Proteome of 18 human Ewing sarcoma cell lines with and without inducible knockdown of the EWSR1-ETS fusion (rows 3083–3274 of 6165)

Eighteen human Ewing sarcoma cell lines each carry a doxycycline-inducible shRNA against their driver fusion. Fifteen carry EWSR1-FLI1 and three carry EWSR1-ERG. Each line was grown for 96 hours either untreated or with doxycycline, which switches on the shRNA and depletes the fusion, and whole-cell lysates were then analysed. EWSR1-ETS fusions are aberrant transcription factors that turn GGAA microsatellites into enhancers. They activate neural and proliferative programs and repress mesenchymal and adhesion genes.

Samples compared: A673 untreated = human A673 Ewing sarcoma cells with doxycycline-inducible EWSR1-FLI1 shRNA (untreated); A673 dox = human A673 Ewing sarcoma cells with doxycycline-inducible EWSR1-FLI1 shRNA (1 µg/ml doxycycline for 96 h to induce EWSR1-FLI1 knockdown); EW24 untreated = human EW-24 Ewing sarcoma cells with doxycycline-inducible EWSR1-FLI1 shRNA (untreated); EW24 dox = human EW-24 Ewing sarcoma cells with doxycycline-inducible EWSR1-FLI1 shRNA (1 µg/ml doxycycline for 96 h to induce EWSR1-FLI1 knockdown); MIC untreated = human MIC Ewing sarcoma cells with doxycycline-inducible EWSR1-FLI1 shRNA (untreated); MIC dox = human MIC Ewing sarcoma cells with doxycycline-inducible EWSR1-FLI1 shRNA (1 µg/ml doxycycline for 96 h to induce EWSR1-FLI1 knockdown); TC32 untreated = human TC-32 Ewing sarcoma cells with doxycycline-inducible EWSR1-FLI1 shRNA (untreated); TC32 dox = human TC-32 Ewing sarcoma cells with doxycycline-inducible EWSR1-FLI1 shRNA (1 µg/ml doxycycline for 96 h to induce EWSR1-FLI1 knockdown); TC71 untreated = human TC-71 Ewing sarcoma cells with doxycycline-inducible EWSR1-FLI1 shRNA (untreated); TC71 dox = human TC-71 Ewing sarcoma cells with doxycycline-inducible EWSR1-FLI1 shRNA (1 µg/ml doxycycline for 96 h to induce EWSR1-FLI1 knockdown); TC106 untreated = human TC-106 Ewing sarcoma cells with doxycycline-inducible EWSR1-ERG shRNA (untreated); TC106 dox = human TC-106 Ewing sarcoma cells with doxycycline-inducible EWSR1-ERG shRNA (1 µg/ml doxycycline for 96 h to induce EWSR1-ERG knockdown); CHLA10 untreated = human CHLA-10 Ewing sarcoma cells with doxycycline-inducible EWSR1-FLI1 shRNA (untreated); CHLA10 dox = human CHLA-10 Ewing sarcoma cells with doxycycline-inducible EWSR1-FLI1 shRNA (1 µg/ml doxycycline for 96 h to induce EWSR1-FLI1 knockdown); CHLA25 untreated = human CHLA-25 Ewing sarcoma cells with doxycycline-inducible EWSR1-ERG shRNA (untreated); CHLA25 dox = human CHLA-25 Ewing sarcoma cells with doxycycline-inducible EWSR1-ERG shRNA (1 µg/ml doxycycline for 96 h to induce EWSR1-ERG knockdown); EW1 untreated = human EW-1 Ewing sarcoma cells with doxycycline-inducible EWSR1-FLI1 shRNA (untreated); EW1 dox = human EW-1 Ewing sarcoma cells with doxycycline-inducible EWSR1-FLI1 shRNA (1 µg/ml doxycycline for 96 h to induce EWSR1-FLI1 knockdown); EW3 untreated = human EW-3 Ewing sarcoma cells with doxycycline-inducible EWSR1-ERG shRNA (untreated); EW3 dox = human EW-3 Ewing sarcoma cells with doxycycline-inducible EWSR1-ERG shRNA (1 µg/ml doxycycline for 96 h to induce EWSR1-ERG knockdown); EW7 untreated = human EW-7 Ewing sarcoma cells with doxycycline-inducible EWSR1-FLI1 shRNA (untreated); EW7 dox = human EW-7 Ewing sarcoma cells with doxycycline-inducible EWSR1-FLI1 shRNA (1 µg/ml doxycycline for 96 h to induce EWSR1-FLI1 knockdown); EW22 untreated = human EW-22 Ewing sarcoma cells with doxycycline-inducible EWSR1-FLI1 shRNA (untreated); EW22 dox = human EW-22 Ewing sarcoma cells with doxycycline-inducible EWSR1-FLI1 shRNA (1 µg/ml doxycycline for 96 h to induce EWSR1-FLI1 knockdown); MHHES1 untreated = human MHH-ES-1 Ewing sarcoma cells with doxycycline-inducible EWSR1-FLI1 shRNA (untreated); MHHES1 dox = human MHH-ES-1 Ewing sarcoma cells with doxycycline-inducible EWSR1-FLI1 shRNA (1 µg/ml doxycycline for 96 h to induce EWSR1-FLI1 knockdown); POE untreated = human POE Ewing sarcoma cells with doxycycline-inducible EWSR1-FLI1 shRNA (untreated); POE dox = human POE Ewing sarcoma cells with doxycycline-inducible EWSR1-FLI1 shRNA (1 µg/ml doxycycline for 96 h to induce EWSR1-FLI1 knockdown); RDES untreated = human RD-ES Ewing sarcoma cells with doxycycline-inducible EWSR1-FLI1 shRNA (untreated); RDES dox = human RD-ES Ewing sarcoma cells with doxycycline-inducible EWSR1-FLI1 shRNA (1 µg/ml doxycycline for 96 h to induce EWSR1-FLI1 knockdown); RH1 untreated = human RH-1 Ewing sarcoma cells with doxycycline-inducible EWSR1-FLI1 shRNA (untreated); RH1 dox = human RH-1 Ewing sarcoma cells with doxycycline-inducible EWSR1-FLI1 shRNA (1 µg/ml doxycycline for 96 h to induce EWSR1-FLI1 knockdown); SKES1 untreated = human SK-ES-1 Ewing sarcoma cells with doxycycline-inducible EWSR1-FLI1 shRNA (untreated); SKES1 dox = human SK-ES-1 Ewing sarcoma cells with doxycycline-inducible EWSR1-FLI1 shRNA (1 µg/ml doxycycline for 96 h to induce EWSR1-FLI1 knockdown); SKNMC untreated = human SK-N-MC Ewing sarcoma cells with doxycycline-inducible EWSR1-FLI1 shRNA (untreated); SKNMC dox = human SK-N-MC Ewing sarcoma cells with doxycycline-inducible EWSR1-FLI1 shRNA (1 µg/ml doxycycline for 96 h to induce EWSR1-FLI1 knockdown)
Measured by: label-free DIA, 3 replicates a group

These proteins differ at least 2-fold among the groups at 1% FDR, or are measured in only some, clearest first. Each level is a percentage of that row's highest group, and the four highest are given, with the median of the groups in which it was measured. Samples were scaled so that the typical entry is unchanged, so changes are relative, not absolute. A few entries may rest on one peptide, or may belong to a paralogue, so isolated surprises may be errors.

PTPRF  EW22 untreated (100), CHLA25 untreated (74), EW24 dox (67), MHHES1 untreated (64), median of 30 (33)
ODF2  TC106 untreated (100), RH1 untreated (95), RH1 dox (90), TC106 dox (89), median of 34 (54)
BPNT1  CHLA10 dox (100), CHLA10 untreated (94), SKES1 dox (83), EW22 dox (79), median of 36 (53)
MRPS11  CHLA10 dox (100), TC71 dox (81), CHLA10 untreated (78), EW24 dox (73), median of 36 (54)
ATXN10  CHLA25 untreated (100), CHLA25 dox (92), EW22 untreated (71), MHHES1 untreated (70), median of 36 (44)
ROCK2  EW3 dox (100), EW24 dox (97), RDES dox (83), MIC dox (82), median of 36 (52)
PSMC3IP  TC71 untreated (100), TC71 dox (98), CHLA10 dox (45), CHLA10 untreated (40), median of 22 (30)
VPS33A  MHHES1 dox (100), EW24 untreated (91), MHHES1 untreated (91), EW1 dox (87), median of 36 (43)
PFKL  EW7 dox (100), MIC dox (93), MIC untreated (93), EW7 untreated (92), median of 36 (46)
DOCK7  RDES dox (100), A673 dox (99), RDES untreated (94), SKES1 dox (93), median of 36 (55)
DCDC2  A673 untreated (100), EW7 untreated (71), TC32 untreated (67), TC32 dox (62), median of 10 (37)
PIK3R4  MHHES1 dox (100), RDES dox (88), EW22 dox (87), CHLA25 dox (83), median of 36 (51)
GARS1  SKNMC untreated (100), SKNMC dox (69), RDES dox (62), SKES1 dox (57), median of 36 (41)
INTS13  EW22 dox (100), EW22 untreated (94), TC71 untreated (84), MIC dox (80), median of 36 (53)
CLASP2  TC71 untreated (100), EW1 untreated (87), EW1 dox (83), MIC untreated (82), median of 32 (42)
OSBP  CHLA25 untreated (100), EW22 dox (87), A673 untreated (83), A673 dox (82), median of 36 (53)
TIPRL  TC32 untreated (100), TC32 dox (89), CHLA10 untreated (70), CHLA10 dox (67), median of 36 (41)
OGDH  SKNMC dox (100), SKNMC untreated (95), EW1 dox (80), EW7 dox (78), median of 36 (40)
NDUFA9  TC106 untreated (100), EW3 untreated (94), EW3 dox (91), CHLA10 untreated (86), median of 36 (62)
TOP3B  TC71 untreated (100), SKNMC untreated (83), EW1 untreated (70), SKNMC dox (70), median of 28 (39)
UBXN7  MIC dox (100), MIC untreated (97), EW22 untreated (85), CHLA10 dox (84), median of 36 (48)
PHF6  EW22 dox (100), SKES1 dox (86), EW3 dox (85), EW22 untreated (81), median of 36 (51)
EXOC5  A673 dox (100), TC32 dox (97), EW3 untreated (94), TC32 untreated (92), median of 36 (70)
MDC1  EW1 untreated (100), EW1 dox (67), SKNMC dox (63), EW7 untreated (62), median of 36 (43)
VAC14  CHLA25 dox (100), CHLA25 untreated (84), EW24 untreated (72), EW22 dox (70), median of 36 (43)
RAB7A  TC106 dox (100), SKNMC untreated (96), TC106 untreated (90), EW7 dox (85), median of 36 (65)
GPD1L  RH1 dox (100), MIC dox (91), MIC untreated (86), TC71 untreated (77), median of 18 (58)
ACADS  EW7 dox (100), EW7 untreated (60), SKNMC dox (29), CHLA10 dox (24), median of 10 (22)
CPT2  CHLA10 dox (100), SKES1 dox (94), EW22 untreated (93), SKES1 untreated (89), median of 36 (50)
INTS3  TC71 untreated (100), TC71 dox (90), EW7 untreated (79), RDES dox (72), median of 36 (43)
SCP2  TC32 dox (100), CHLA10 dox (95), TC106 untreated (94), TC32 untreated (94), median of 36 (43)
NIPSNAP2  SKNMC dox (100), SKNMC untreated (97), SKES1 dox (68), CHLA10 dox (68), median of 36 (44)
XPNPEP1  MHHES1 dox (100), EW7 dox (83), EW7 untreated (82), EW3 dox (63), median of 36 (38)
UPF3B  EW22 untreated (100), POE untreated (95), SKNMC dox (91), EW22 dox (90), median of 28 (64)
PMPCA  SKES1 dox (100), SKES1 untreated (83), POE dox (73), TC71 dox (72), median of 36 (55)
CROCC  CHLA25 dox (100), CHLA25 untreated (95), EW22 untreated (94), EW22 dox (92), median of 36 (54)
PDAP1  SKNMC dox (100), SKNMC untreated (97), SKES1 dox (92), RDES dox (86), median of 36 (59)
MAT2A  TC106 dox (100), TC106 untreated (93), TC32 untreated (82), TC71 untreated (78), median of 36 (60)
KIF7  POE untreated (100), POE dox (84), EW7 untreated (62), EW7 dox (43), median of 12 (15)
SMYD3  EW22 dox (100), EW22 untreated (90), EW24 dox (83), EW3 dox (79), median of 36 (44)
MARCHF5  MHHES1 dox (100), EW1 dox (93), CHLA10 dox (85), CHLA10 untreated (77), median of 36 (43)
FRMPD3  EW7 dox (100), EW3 dox (90), EW3 untreated (60), RH1 dox (58), median of 36 (39)
PRDX5  CHLA25 untreated (100), CHLA25 dox (95), SKES1 dox (91), EW22 dox (85), median of 36 (49)
STT3A  A673 dox (100), POE untreated (88), A673 untreated (81), MHHES1 untreated (72), median of 36 (47)
MBNL1  EW3 untreated (100), EW7 untreated (94), TC71 dox (82), SKNMC dox (82), median of 36 (63)
EMC7  TC71 untreated (100), EW1 dox (94), TC71 dox (90), EW1 untreated (88), median of 36 (48)
SMARCC2  POE dox (100), RH1 dox (90), EW7 untreated (90), RH1 untreated (82), median of 36 (42)
GPAT3  POE untreated (100), POE dox (86), TC32 untreated (77), RH1 dox (70), median of 24 (48)
MPDU1  A673 untreated (100), CHLA25 dox (100), SKNMC untreated (91), A673 dox (90), median of 36 (69)
PTCD3  EW7 dox (100), TC71 dox (93), TC71 untreated (89), RH1 dox (81), median of 36 (51)
FSAF1  EW1 dox (100), SKES1 dox (91), EW1 untreated (89), CHLA10 dox (88), median of 36 (58)
DRG2  SKNMC dox (100), SKNMC untreated (93), SKES1 untreated (85), SKES1 dox (84), median of 36 (43)
AIDA  CHLA10 dox (100), CHLA10 untreated (95), TC106 dox (79), CHLA25 dox (78), median of 36 (54)
RFC2  EW1 untreated (100), RH1 untreated (82), MIC untreated (79), MIC dox (78), median of 36 (57)
MTIF2  A673 untreated (100), CHLA25 untreated (93), A673 dox (89), CHLA10 dox (85), median of 24 (58)
EMD  SKES1 dox (100), EW7 dox (99), SKES1 untreated (97), EW7 untreated (88), median of 36 (45)
PGAM5  EW24 untreated (100), EW24 dox (97), SKES1 untreated (85), POE dox (81), median of 36 (50)
PRMT7  CHLA25 dox (100), EW3 untreated (91), CHLA25 untreated (89), MIC dox (87), median of 18 (42)
HSP90B1  A673 dox (100), EW24 dox (84), EW24 untreated (75), RDES dox (72), median of 36 (41)
GNL1  EW7 untreated (100), RH1 untreated (87), POE untreated (85), EW7 dox (81), median of 36 (55)
GNAI3  CHLA10 dox (100), CHLA25 dox (98), EW22 untreated (95), CHLA10 untreated (95), median of 36 (65)
MRPL53  TC106 untreated (100), TC71 dox (94), TC106 dox (79), POE dox (66), median of 36 (40)
KMT2A  CHLA25 untreated (100), MHHES1 untreated (99), MHHES1 dox (86), CHLA10 dox (85), median of 36 (52)
AAGAB  TC106 dox (100), TC106 untreated (95), RDES dox (81), SKNMC untreated (79), median of 26 (44)
HIF1AN  CHLA25 dox (100), CHLA25 untreated (89), EW24 untreated (81), EW24 dox (81), median of 36 (49)
CSK  EW3 untreated (100), EW3 dox (84), MIC untreated (68), POE untreated (61), median of 36 (34)
DR1  CHLA25 dox (100), EW3 dox (96), CHLA25 untreated (96), CHLA10 dox (84), median of 36 (52)
FAT1  TC32 dox (100), TC32 untreated (74), SKES1 dox (74), SKES1 untreated (72), median of 32 (23)
MEF2D  RDES dox (100), RDES untreated (81), CHLA10 dox (57), CHLA10 untreated (49), median of 20 (12)
VKORC1  A673 dox (100), EW22 dox (91), EW22 untreated (89), RH1 dox (82), median of 36 (55)
RAB27A  EW7 dox (100), EW7 untreated (48), POE dox (16), POE untreated (15), median of 8 (15)
RGS14  SKES1 untreated (100), SKES1 dox (78), CHLA10 dox (4), CHLA10 untreated (4)
ATP5MK  TC71 untreated (100), RH1 dox (84), TC71 dox (82), POE untreated (76), median of 36 (60)
SEC24B  A673 dox (100), EW3 dox (90), EW3 untreated (90), EW7 dox (87), median of 36 (43)
SLIRP  TC32 untreated (100), TC32 dox (99), TC71 dox (95), RH1 untreated (83), median of 36 (42)
PEX5  EW24 untreated (100), MIC untreated (98), MIC dox (97), EW24 dox (96), median of 28 (56)
PPM1G  POE untreated (100), RDES untreated (96), POE dox (91), MIC dox (89), median of 36 (62)
ZW10  SKNMC untreated (100), POE untreated (99), SKNMC dox (93), EW7 dox (83), median of 36 (54)
RAD21  EW7 untreated (100), TC71 untreated (95), EW7 dox (88), EW1 untreated (87), median of 36 (48)
CLPB  EW1 untreated (100), TC71 untreated (96), EW1 dox (92), RH1 untreated (86), median of 36 (58)
LSM14B  EW7 untreated (100), MHHES1 untreated (91), RDES dox (89), MHHES1 dox (88), median of 36 (52)
ASPSCR1  MIC dox (100), EW3 untreated (85), EW3 dox (77), SKNMC dox (61), median of 36 (21)
MACO1  A673 dox (100), POE dox (85), EW3 dox (66), A673 untreated (61), median of 18 (38)
DPM3  SKES1 untreated (100), SKES1 dox (84), CHLA25 dox (78), RDES dox (76), median of 36 (39)
MID1  CHLA25 dox (100), CHLA25 untreated (99), TC106 dox (66), A673 untreated (65), median of 32 (30)
FNTA  CHLA10 untreated (100), CHLA10 dox (82), EW3 dox (75), EW3 untreated (69), median of 36 (44)
ABHD12  EW7 dox (100), EW7 untreated (75), EW22 dox (68), TC32 dox (66), median of 24 (49)
CAPZA2  RH1 dox (100), EW22 dox (86), RH1 untreated (83), EW22 untreated (76), median of 36 (53)
HDHD2  EW24 untreated (100), EW24 dox (97), A673 untreated (84), A673 dox (78), median of 32 (40)
UBE2M  CHLA10 untreated (100), CHLA10 dox (83), TC71 dox (70), A673 dox (70), median of 36 (50)
BPNT2  EW22 dox (100), SKES1 dox (85), SKES1 untreated (80), A673 dox (77), median of 36 (50)
INF2  A673 dox (100), RDES untreated (95), A673 untreated (92), EW7 dox (89), median of 36 (45)
DERL2  A673 dox (100), A673 untreated (99), MHHES1 untreated (99), RDES dox (97), median of 34 (58)
KARS1  CHLA25 dox (100), CHLA25 untreated (90), SKNMC untreated (71), RDES untreated (69), median of 36 (53)
ZNF706  TC71 untreated (100), CHLA10 dox (82), TC32 untreated (76), SKES1 untreated (74), median of 30 (47)
BYSL  TC71 untreated (100), EW22 untreated (81), TC71 dox (74), CHLA10 untreated (72), median of 36 (53)
CIAO2B  TC106 dox (100), RDES untreated (72), POE untreated (71), POE dox (70), median of 34 (39)
CTNNA2  EW22 dox (100), A673 dox (81), CHLA10 dox (80), EW22 untreated (75), median of 36 (45)
SMPD4  EW1 untreated (100), MIC untreated (98), EW1 dox (93), MIC dox (88), median of 36 (46)
DLST  EW1 dox (100), SKES1 dox (91), EW7 dox (84), CHLA10 dox (81), median of 36 (50)
UCK2  TC32 untreated (100), TC71 untreated (96), RDES untreated (95), TC106 untreated (94), median of 36 (53)
SLC48A1  EW22 dox (100), EW22 untreated (84), MHHES1 untreated (69), MHHES1 dox (52), median of 14 (16)
PQBP1  CHLA10 untreated (100), RH1 untreated (95), RH1 dox (94), POE dox (93), median of 36 (52)
GNL3  SKES1 dox (100), SKES1 untreated (99), EW1 untreated (92), EW1 dox (90), median of 36 (55)
SPTBN1  EW3 dox (100), EW3 untreated (97), A673 dox (78), A673 untreated (74), median of 36 (46)
BAG5  SKES1 untreated (100), TC71 untreated (96), EW22 untreated (93), SKES1 dox (87), median of 18 (55)
CWC27  EW1 untreated (100), SKNMC untreated (96), EW3 untreated (95), POE untreated (90), median of 36 (67)
NAA40  EW22 untreated (100), EW22 dox (77), A673 untreated (66), EW1 untreated (57), median of 28 (37)
MRPL47  EW1 dox (100), EW1 untreated (82), POE untreated (81), POE dox (76), median of 36 (47)
HADHB  EW7 dox (100), A673 dox (91), EW7 untreated (91), RH1 dox (87), median of 36 (58)
LCLAT1  EW1 dox (100), EW1 untreated (98), TC32 dox (92), TC32 untreated (82), median of 30 (44)
MIF4GD  MIC dox (100), SKNMC dox (91), TC32 dox (86), TC32 untreated (82), median of 14 (73)
MBLAC2  SKNMC untreated (100), SKNMC dox (96), EW1 dox (67), EW1 untreated (65), median of 18 (24)
CAB39  EW3 untreated (100), MHHES1 untreated (88), MIC untreated (75), EW22 untreated (70), median of 36 (49)
EMC4  TC71 dox (100), TC71 untreated (98), EW1 dox (96), EW1 untreated (94), median of 28 (48)
DHX57  POE dox (100), A673 dox (94), POE untreated (91), RH1 dox (91), median of 30 (62)
MFGE8  TC32 dox (100), RDES dox (86), EW7 dox (83), EW7 untreated (81), median of 34 (46)
SEPTIN3  CHLA25 dox (100), CHLA10 dox (92), CHLA25 untreated (84), CHLA10 untreated (68), median of 28 (41)
INTS5  EW1 untreated (100), EW1 dox (95), EW22 untreated (81), EW22 dox (76), median of 20 (30)
PDIA3  A673 dox (100), EW22 dox (98), RDES dox (92), POE dox (88), median of 36 (47)
DNTTIP2  EW1 untreated (100), CHLA10 untreated (90), EW1 dox (86), CHLA10 dox (77), median of 36 (52)
HTT  EW7 dox (100), EW7 untreated (89), TC32 dox (80), TC32 untreated (76), median of 36 (35)
PTRH2  SKNMC untreated (100), TC106 untreated (97), SKNMC dox (92), TC106 dox (84), median of 36 (52)
DDX60  MHHES1 dox (100), MHHES1 untreated (71), CHLA25 dox (18), RDES dox (17), median of 12 (14)
ERCC4  EW22 untreated (100), EW22 dox (97), SKNMC dox (92), SKNMC untreated (90), median of 22 (31)
TSC22D4  CHLA10 untreated (100), CHLA10 dox (99), RDES dox (96), SKNMC untreated (70), median of 20 (39)
POLR2F  TC106 dox (100), CHLA25 untreated (93), TC106 untreated (90), CHLA25 dox (79), median of 36 (47)
PPIG  CHLA10 dox (100), SKNMC dox (98), CHLA10 untreated (92), EW7 untreated (85), median of 36 (55)
NME2  RDES dox (100), TC106 dox (99), RDES untreated (85), TC106 untreated (84), median of 36 (50)
MDH2  CHLA10 untreated (100), SKNMC untreated (99), SKNMC dox (94), SKES1 dox (94), median of 36 (49)
DPP3  SKNMC untreated (100), SKNMC dox (92), A673 dox (72), CHLA25 dox (69), median of 36 (37)
GOLT1B  TC106 dox (100), TC106 untreated (84), RDES dox (77), TC71 dox (69), median of 36 (46)
PRPF3  SKES1 dox (100), SKES1 untreated (92), CHLA10 dox (88), MHHES1 untreated (82), median of 36 (57)
EXD2  EW7 dox (100), CHLA10 dox (93), CHLA10 untreated (78), EW3 dox (77), median of 24 (44)
PACSIN3  TC32 dox (100), RH1 untreated (81), RH1 dox (81), TC32 untreated (78), median of 16 (48)
LTA4H  TC32 untreated (100), RH1 untreated (89), SKES1 dox (86), TC32 dox (84), median of 36 (56)
HSPA5  RDES dox (100), A673 dox (91), RDES untreated (74), EW22 dox (62), median of 36 (38)
NSDHL  CHLA25 untreated (100), SKES1 dox (98), SKNMC untreated (96), SKES1 untreated (91), median of 36 (51)
CREG1  CHLA25 dox (100), CHLA25 untreated (87), EW7 dox (86), EW7 untreated (71), median of 24 (29)
TOP2B  EW3 dox (100), TC71 dox (71), MIC untreated (69), EW24 dox (68), median of 36 (37)
ZFHX4  RH1 untreated (100), RH1 dox (72), CHLA10 dox (3), CHLA10 untreated (2)
ACSL1  MIC untreated (100), MIC dox (95), EW7 dox (86), EW7 untreated (82), median of 20 (41)
C2CD5  MIC dox (100), MIC untreated (98), SKES1 untreated (97), SKES1 dox (85), median of 12 (33)
HSP90AA1  MIC dox (100), TC106 dox (92), MIC untreated (89), TC71 untreated (74), median of 36 (53)
PTPN7  RH1 dox (100), RH1 untreated (96), RDES dox (73), MIC dox (65), median of 34 (49)
GPKOW  RH1 untreated (100), RH1 dox (85), CHLA25 untreated (69), EW1 untreated (67), median of 36 (41)
LLGL2  EW7 dox (100), CHLA10 dox (84), A673 untreated (81), RH1 untreated (73), median of 36 (27)
ARPC5  EW3 untreated (100), TC32 untreated (97), TC32 dox (96), EW3 dox (90), median of 36 (42)
TOMM7  TC106 dox (100), EW1 dox (90), TC106 untreated (90), EW1 untreated (86), median of 36 (49)
RAP2C  CHLA25 dox (100), EW22 dox (93), SKES1 dox (87), CHLA25 untreated (87), median of 36 (47)
IGFBP5  CHLA10 dox (100), EW7 dox (35), EW24 dox (32), SKNMC dox (29), median of 18 (8)
TMEM167A  EW1 dox (100), EW1 untreated (90), SKES1 dox (84), EW22 dox (80), median of 36 (55)
DHX40  TC106 dox (100), CHLA25 untreated (100), SKES1 dox (87), CHLA25 dox (85), median of 36 (50)
EDF1  TC71 dox (100), RH1 dox (91), RH1 untreated (89), POE dox (89), median of 36 (51)
AKAP11  RH1 dox (100), RH1 untreated (88), CHLA25 dox (10), CHLA25 untreated (6), median of 6 (6)
DDT  EW22 untreated (100), EW22 dox (91), TC71 dox (79), EW3 dox (68), median of 34 (38)
NOS3  SKNMC untreated (100), SKNMC dox (93), MHHES1 dox (79), CHLA25 dox (71), median of 32 (42)
DCTN2  POE untreated (100), POE dox (97), RDES dox (82), RH1 untreated (82), median of 36 (49)
PLGRKT  A673 untreated (100), A673 dox (83), MIC untreated (77), MIC dox (67), median of 20 (43)
COG8  EW1 dox (100), EW22 dox (97), EW24 dox (91), EW1 untreated (87), median of 24 (58)
AP2A2  TC32 untreated (100), EW3 untreated (98), TC32 dox (97), EW1 dox (95), median of 36 (72)
APOO  CHLA10 dox (100), CHLA10 untreated (97), SKNMC dox (64), SKNMC untreated (64), median of 32 (40)
SCAMP3  TC32 untreated (100), SKNMC untreated (82), EW7 untreated (81), TC32 dox (79), median of 36 (49)
GSTP1  A673 dox (100), A673 untreated (83), MHHES1 untreated (63), MHHES1 dox (63), median of 36 (42)
ARF4  EW22 dox (100), RDES dox (77), EW22 untreated (77), A673 dox (75), median of 36 (53)
INTS11  EW24 untreated (100), EW24 dox (98), MIC untreated (92), RH1 untreated (89), median of 36 (50)
PPT1  TC71 dox (100), MIC untreated (90), EW24 dox (90), MIC dox (88), median of 36 (60)
EMSY  TC106 untreated (100), EW22 untreated (90), CHLA25 untreated (84), RDES untreated (83), median of 36 (56)
HACD3  POE untreated (100), TC106 untreated (85), TC106 dox (82), RDES dox (82), median of 36 (43)
AIFM1  CHLA10 dox (100), CHLA10 untreated (86), EW22 dox (83), CHLA25 dox (81), median of 36 (41)
HNRNPR  CHLA10 untreated (100), MIC dox (98), MIC untreated (89), CHLA10 dox (85), median of 36 (57)
SORBS3  TC32 dox (100), CHLA10 untreated (77), CHLA10 dox (74), TC32 untreated (73), median of 10 (29)
PRDX3  CHLA25 untreated (100), CHLA25 dox (97), EW7 dox (94), EW7 untreated (75), median of 36 (38)
TMPO  EW24 dox (100), EW24 untreated (84), MHHES1 untreated (76), POE dox (64), median of 36 (34)
FAM120C  CHLA10 untreated (100), CHLA25 untreated (81), CHLA25 dox (78), EW22 dox (73), median of 14 (62)
FHL2  EW3 dox (100), EW3 untreated (66), A673 dox (65), A673 untreated (28), median of 10 (16)
ATP5PB  TC71 untreated (100), TC71 dox (96), SKNMC untreated (86), MHHES1 dox (83), median of 36 (60)
PFKFB3  TC106 dox (100), SKES1 dox (91), TC106 untreated (89), SKES1 untreated (89), median of 36 (44)
FAM210A  RH1 dox (100), RH1 untreated (95), MHHES1 dox (7), TC32 untreated (6), median of 6 (6)
GAPDH  TC106 untreated (100), A673 dox (90), EW24 untreated (90), TC106 dox (90), median of 36 (70)
CKM  CHLA25 dox (100), MIC dox (93), MIC untreated (92), EW3 dox (90), median of 18 (66)
CBL  A673 untreated (100), POE untreated (90), A673 dox (89), SKNMC untreated (87), median of 24 (49)
CANX  TC106 untreated (100), TC106 dox (97), RDES dox (84), SKNMC untreated (77), median of 36 (54)
PLXNA2  CHLA10 dox (100), CHLA10 untreated (69), EW24 dox (65), CHLA25 dox (59), median of 36 (47)
LMAN2  EW1 untreated (100), EW1 dox (98), EW22 dox (96), EW22 untreated (85), median of 36 (41)
SPNS1  EW1 dox (100), EW7 dox (95), EW1 untreated (86), EW7 untreated (86), median of 32 (45)
NDUFC2  EW3 untreated (100), EW3 dox (95), CHLA10 untreated (92), TC71 untreated (91), median of 32 (47)
MRPS18A  RH1 dox (100), POE untreated (100), POE dox (96), TC71 untreated (94), median of 36 (69)
RDH11  MIC untreated (100), MIC dox (95), TC71 untreated (92), TC71 dox (85), median of 36 (58)
RCC2  SKES1 untreated (100), EW22 untreated (88), SKES1 dox (84), TC71 dox (83), median of 36 (52)
TMA16  MHHES1 untreated (100), EW1 untreated (87), MHHES1 dox (86), TC106 untreated (85), median of 36 (50)
PHGDH  MHHES1 untreated (100), SKNMC untreated (98), CHLA25 untreated (89), CHLA25 dox (89), median of 36 (43)